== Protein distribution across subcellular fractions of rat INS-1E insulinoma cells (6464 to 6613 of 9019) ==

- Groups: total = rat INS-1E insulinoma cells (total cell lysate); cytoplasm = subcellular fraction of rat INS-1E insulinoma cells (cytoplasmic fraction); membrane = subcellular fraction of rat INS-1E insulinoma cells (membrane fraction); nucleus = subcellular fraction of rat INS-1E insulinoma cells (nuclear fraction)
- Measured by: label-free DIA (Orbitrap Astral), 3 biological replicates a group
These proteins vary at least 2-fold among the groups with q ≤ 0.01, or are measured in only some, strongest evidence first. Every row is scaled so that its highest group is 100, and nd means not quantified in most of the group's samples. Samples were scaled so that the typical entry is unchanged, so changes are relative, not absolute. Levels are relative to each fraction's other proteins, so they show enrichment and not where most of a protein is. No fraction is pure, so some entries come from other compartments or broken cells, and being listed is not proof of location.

Gene	Protein	total	cytoplasm	membrane	nucleus
Kdm5a	[histone H3]-trimethyl-L-lysine(4) demethylase	32	26	81	100
Dyrk1a	Dual specificity tyrosine-phosphorylation-regulated kinase 1A	50	100	31	97
Etfrf1	Electron transfer flavoprotein regulatory factor 1	44	nd	100	19
Abhd17c	Alpha/beta hydrolase domain-containing protein 17C	48	nd	100	26
Igfbp5	Insulin-like growth factor-binding protein 5	48	nd	100	23
Mrpl3	Large ribosomal subunit protein uL3m	42	nd	100	41
Taok2	non-specific serine/threonine protein kinase	51	31	100	32
Edrf1	Erythroid differentiation regulatory factor 1	46	100	33	32
Alms1	ALMS1, centrosome and basal body associated protein	45	100	27	37
Rad17	Cell cycle checkpoint protein RAD17	76	75	100	28
Mrm3	Mitochondrial rRNA methyltransferase 3	28	nd	100	42
Mfsd9	Major facilitator superfamily domain containing 9	46	nd	100	23
Snap29	Synaptosomal-associated protein 29	57	100	48	22
Casp7	Caspase 7	35	100	nd	nd
Ctdnep1	CTD nuclear envelope phosphatase 1	30	nd	72	100
Timm17a	Mitochondrial import inner membrane translocase subunit Tim17-A	28	nd	56	100
Vps11	Vacuolar protein sorting-associated protein 11 homolog	50	31	100	28
Pum2	Pumilio RNA-binding family member 2	53	26	70	100
Wdr91	WD repeat-containing protein 91	52	100	55	32
Nlgn2	Neuroligin-2	34	nd	65	100
Tmco3	Transmembrane and coiled-coil domains 3	39	nd	100	31
Creb3	cAMP responsive element binding protein 3	51	21	100	47
Tars2	Threonine--tRNA ligase, mitochondrial	46	nd	100	38
Ptpn2	Tyrosine-protein phosphatase non-receptor type	76	100	90	32
Rps27l	Small ribosomal subunit protein eS27-like	37	29	45	100
Serpine2	Glia-derived nexin	25	nd	100	30
Abcf1	ATP-binding cassette sub-family F member 1	53	77	100	24
Zfp108	Zinc finger protein 108	18	nd	nd	100
Gcdh	Glutaryl-CoA dehydrogenase, mitochondrial	39	nd	100	53
Slc38a1	Sodium-coupled neutral amino acid symporter 1	42	17	76	100
Tsr3	18S rRNA aminocarboxypropyltransferase	36	100	13	nd
Msl2	MSL complex subunit 2	28	nd	58	100
Ppie	peptidylprolyl isomerase	28	64	55	100
Ankrd46	Ankyrin repeat domain-containing protein 46	51	nd	100	23
Nhsl1	NHS-like 1	35	26	65	100
Wdr62	WD repeat domain 62	43	97	25	100
LOC134486765	TRPM8 channel associated factor 2C	38	41	28	100
Gdpd1	Lysophospholipase D GDPD1	59	nd	100	23
Slc25a16	Solute carrier family 25 member 16	27	nd	75	100
Dnaaf10	Dynein axonemal assembly factor 10	66	100	35	32
Nelfb	Negative elongation factor complex member B	67	27	100	85
Tmed8	GOLD domain-containing protein	100	98	85	25
Cox15	Cytochrome c oxidase assembly homolog COX15	37	nd	100	54
Q642A4	UPF0598 protein C8orf82 homolog	68	nd	100	28
Ccdc77	Coiled-coil domain containing 77	21	nd	22	100
Acsm3	Acyl-coenzyme A synthetase ACSM3, mitochondrial	40	nd	100	23
Tmem38b	Trimeric intracellular cation channel type B	35	nd	100	24
Rps4x	Small ribosomal subunit protein eS4	38	27	49	100
H3f3a-ps3	H3.3 histone A, pseudogene 3	46	59	23	100
Clic5	Chloride intracellular channel protein	48	74	28	100
Myrip	Rab effector MyRIP	28	51	20	100
Ficd	Protein adenylyltransferase FICD	43	nd	100	27
Zfp317	Zinc finger protein 317	20	nd	nd	100
Dennd4a	DENN domain containing 4A	53	100	44	22
Tmem98	Transmembrane protein 98	54	24	100	44
Snx13	Sorting nexin 13	35	nd	100	34
Nlgn3	Neuroligin-3	29	nd	48	100
C5h1orf216	Similar to human chromosome 1 open reading frame 216	19	24	27	100
C4a	Complement C4B	47	nd	100	34
Pik3cb	Phosphatidylinositol 4,5-bisphosphate 3-kinase catalytic subunit beta isoform	25	100	nd	nd
Map1lc3b	Microtubule-associated protein 1 light chain 3 beta	47	100	28	24
Pcgf1	Polycomb group RING finger protein 1	30	nd	69	100
Arhgap17	Rho GTPase-activating protein 17	37	82	28	100
Rpa3l1	Replication protein A 14 kDa subunit	58	100	23	35
Srek1ip1	SREK1-interacting protein 1	17	nd	100	63
Kif21b	Kinesin-like protein KIF21B	48	100	25	82
Zbtb34	Zinc finger and BTB domain containing 34	22	nd	20	100
Syvn1	RING-type E3 ubiquitin transferase	54	nd	100	38
Kansl1	KAT8 regulatory NSL complex subunit 1	31	nd	67	100
Bcam	Basal cell adhesion molecule	51	17	39	100
Gak	Cyclin-G-associated kinase	35	25	40	100
Mrpl17	Large ribosomal subunit protein bL17m	60	nd	100	36
Ckap2	Cytoskeleton associated protein 2	39	29	66	100
Rps17	Small ribosomal subunit protein eS17	44	24	43	100
Eral1	GTPase Era, mitochondrial	35	nd	100	31
Abca5	Cholesterol transporter ABCA5	40	nd	100	31
Cacng6	Voltage-dependent calcium channel gamma-6 subunit	55	nd	100	20
Aqp11	Aquaporin-11	23	nd	100	nd
Thrb	Thyroid hormone receptor beta	20	nd	34	100
Eml4	Echinoderm microtubule-associated protein-like 4	48	44	100	26
Slc7a6os	Solute carrier family 7, member 6 opposite strand	46	100	20	26
Gtpbp8	GTP-binding protein 8	28	nd	100	36
Rbl1	Retinoblastoma-like protein 1	52	30	100	27
Fbln1	Fibulin-1	78	27	100	84
Lrrc41	Leucine-rich repeat-containing protein 41	72	90	100	32
Akirin1	Akirin 1	19	100	nd	nd
Mcat	Malonyl-CoA-acyl carrier protein transacylase	31	nd	100	31
Arid5b	AT-rich interactive domain-containing protein 5B	29	nd	41	100
Kcnd3	A-type voltage-gated potassium channel KCND3	27	nd	23	100
Lin7a	Protein lin-7 homolog A	45	23	33	100
Lpl	Lipoprotein lipase	30	nd	45	100
Sdhaf4	Succinate dehydrogenase assembly factor 4, mitochondrial	35	nd	100	14
Hs2st1	Heparan sulfate 2-O-sulfotransferase 1	43	nd	100	47
Arl2bp	ADP-ribosylation factor-like protein 2-binding protein	29	100	nd	nd
Tyw3	tRNA wybutosine-synthesizing protein 3 homolog	28	100	nd	nd
Zfp51l1	Zinc finger protein 51 like 1	19	nd	nd	100
Arnt	Aryl hydrocarbon receptor nuclear translocator	76	100	21	56
Fbxo33	F-box protein 33	38	100	23	21
Haus1	HAUS augmin-like complex subunit 1	57	100	26	44
Diras1	DIRAS family GTPase 1	44	100	25	24
Cdc42bpa	Serine/threonine-protein kinase MRCK alpha	58	100	55	30
Ranbp10	RAN binding protein 10	50	100	29	27
Zfp131	Zinc finger protein 131	28	nd	83	100
Kalrn	Kalirin	49	100	31	92
Cox16	Cytochrome c oxidase assembly protein COX16 homolog, mitochondrial	41	nd	100	30
Lgals2	Galectin-2	34	100	nd	nd
Rmnd5a	Required for meiotic nuclear division 5 homolog A	48	100	27	27
Rab1b	small monomeric GTPase	100	30	92	86
LOC134483817	60S ribosomal protein L7a	37	19	38	100
Arl5a	ADP-ribosylation factor-like protein 5A	100	98	99	28
Mrpl46	Large ribosomal subunit protein mL46	39	nd	100	49
Ncoa1	Nuclear receptor coactivator	80	100	34	38
Gstcd	Glutathione S-transferase C-terminal domain-containing protein	36	100	nd	nd
Cchcr1	Coiled-coil alpha-helical rod protein 1	25	28	18	100
Irf9	Interferon regulatory factor 9	40	100	22	nd
Mief1	Mitochondrial dynamics protein MID51	60	61	100	27
Pbx3	PBX homeobox 3	49	15	57	100
Ext2	Exostosin glycosyltransferase 2	40	nd	100	49
Epha7	Ephrin type-A receptor 7	27	nd	34	100
Pecr	Peroxisomal trans-2-enoyl-CoA reductase	36	nd	100	25
Foxa2	Forkhead box A2	36	nd	69	100
Nelfe	Negative elongation factor E	52	28	100	84
Dpy19l3	Dpy-19 like C-mannosyltransferase 3	36	nd	100	28
Ndufaf1	Complex I intermediate-associated protein 30, mitochondrial	27	nd	56	100
Fbxo21	F-box protein 21	49	100	25	31
Runx1t1	RUNX1 partner transcriptional co-repressor 1	17	nd	nd	100
Dalrd3	DALR anticodon-binding domain-containing protein 3	26	100	nd	nd
Dip2c	Disco-interacting protein 2 homolog C	54	100	31	42
Trim3	RING-type E3 ubiquitin transferase	46	48	100	32
Tapbpl	TAP binding protein-like	39	nd	100	44
Rnf5	E3 ubiquitin-protein ligase RNF5	56	nd	100	23
Zfp483	Zinc finger protein 483	14	nd	nd	100
St8sia3	ST8 alpha-N-acetyl-neuraminide alpha-2,8-sialyltransferase 3	39	nd	100	77
Yju2	Splicing factor YJU2	50	30	37	100
Slc30a6	Zinc transporter 6	37	nd	100	47
Rps20	Small ribosomal subunit protein uS10	64	28	41	100
Abcc10	ATP-binding cassette sub-family C member 10	33	nd	100	27
Spata20	Spermatogenesis-associated protein 20	24	100	nd	nd
Tmem38a	Trimeric intracellular cation channel type A	40	nd	100	36
Fbxl17	F-box and leucine-rich repeat protein 17	39	100	30	32
Slc24a2	Sodium/potassium/calcium exchanger 2	47	nd	100	27
Kif16b	Kinesin family member 16B	31	42	37	100
Afm	Afamin	63	25	100	51
Crip1	Cysteine-rich protein 1	27	100	nd	nd
Micall2	MICAL-like 2	57	100	38	25
Csnk2a2	Casein kinase II subunit alpha	43	100	34	53
Sema3c	Semaphorin-3C	22	nd	47	100
Mpv17l2	MPV17 mitochondrial inner membrane protein like 2	34	nd	100	22
Ccser2	Coiled-coil serine-rich protein 2	34	36	30	100
Ubqln4	Ubiquilin-4	30	76	17	100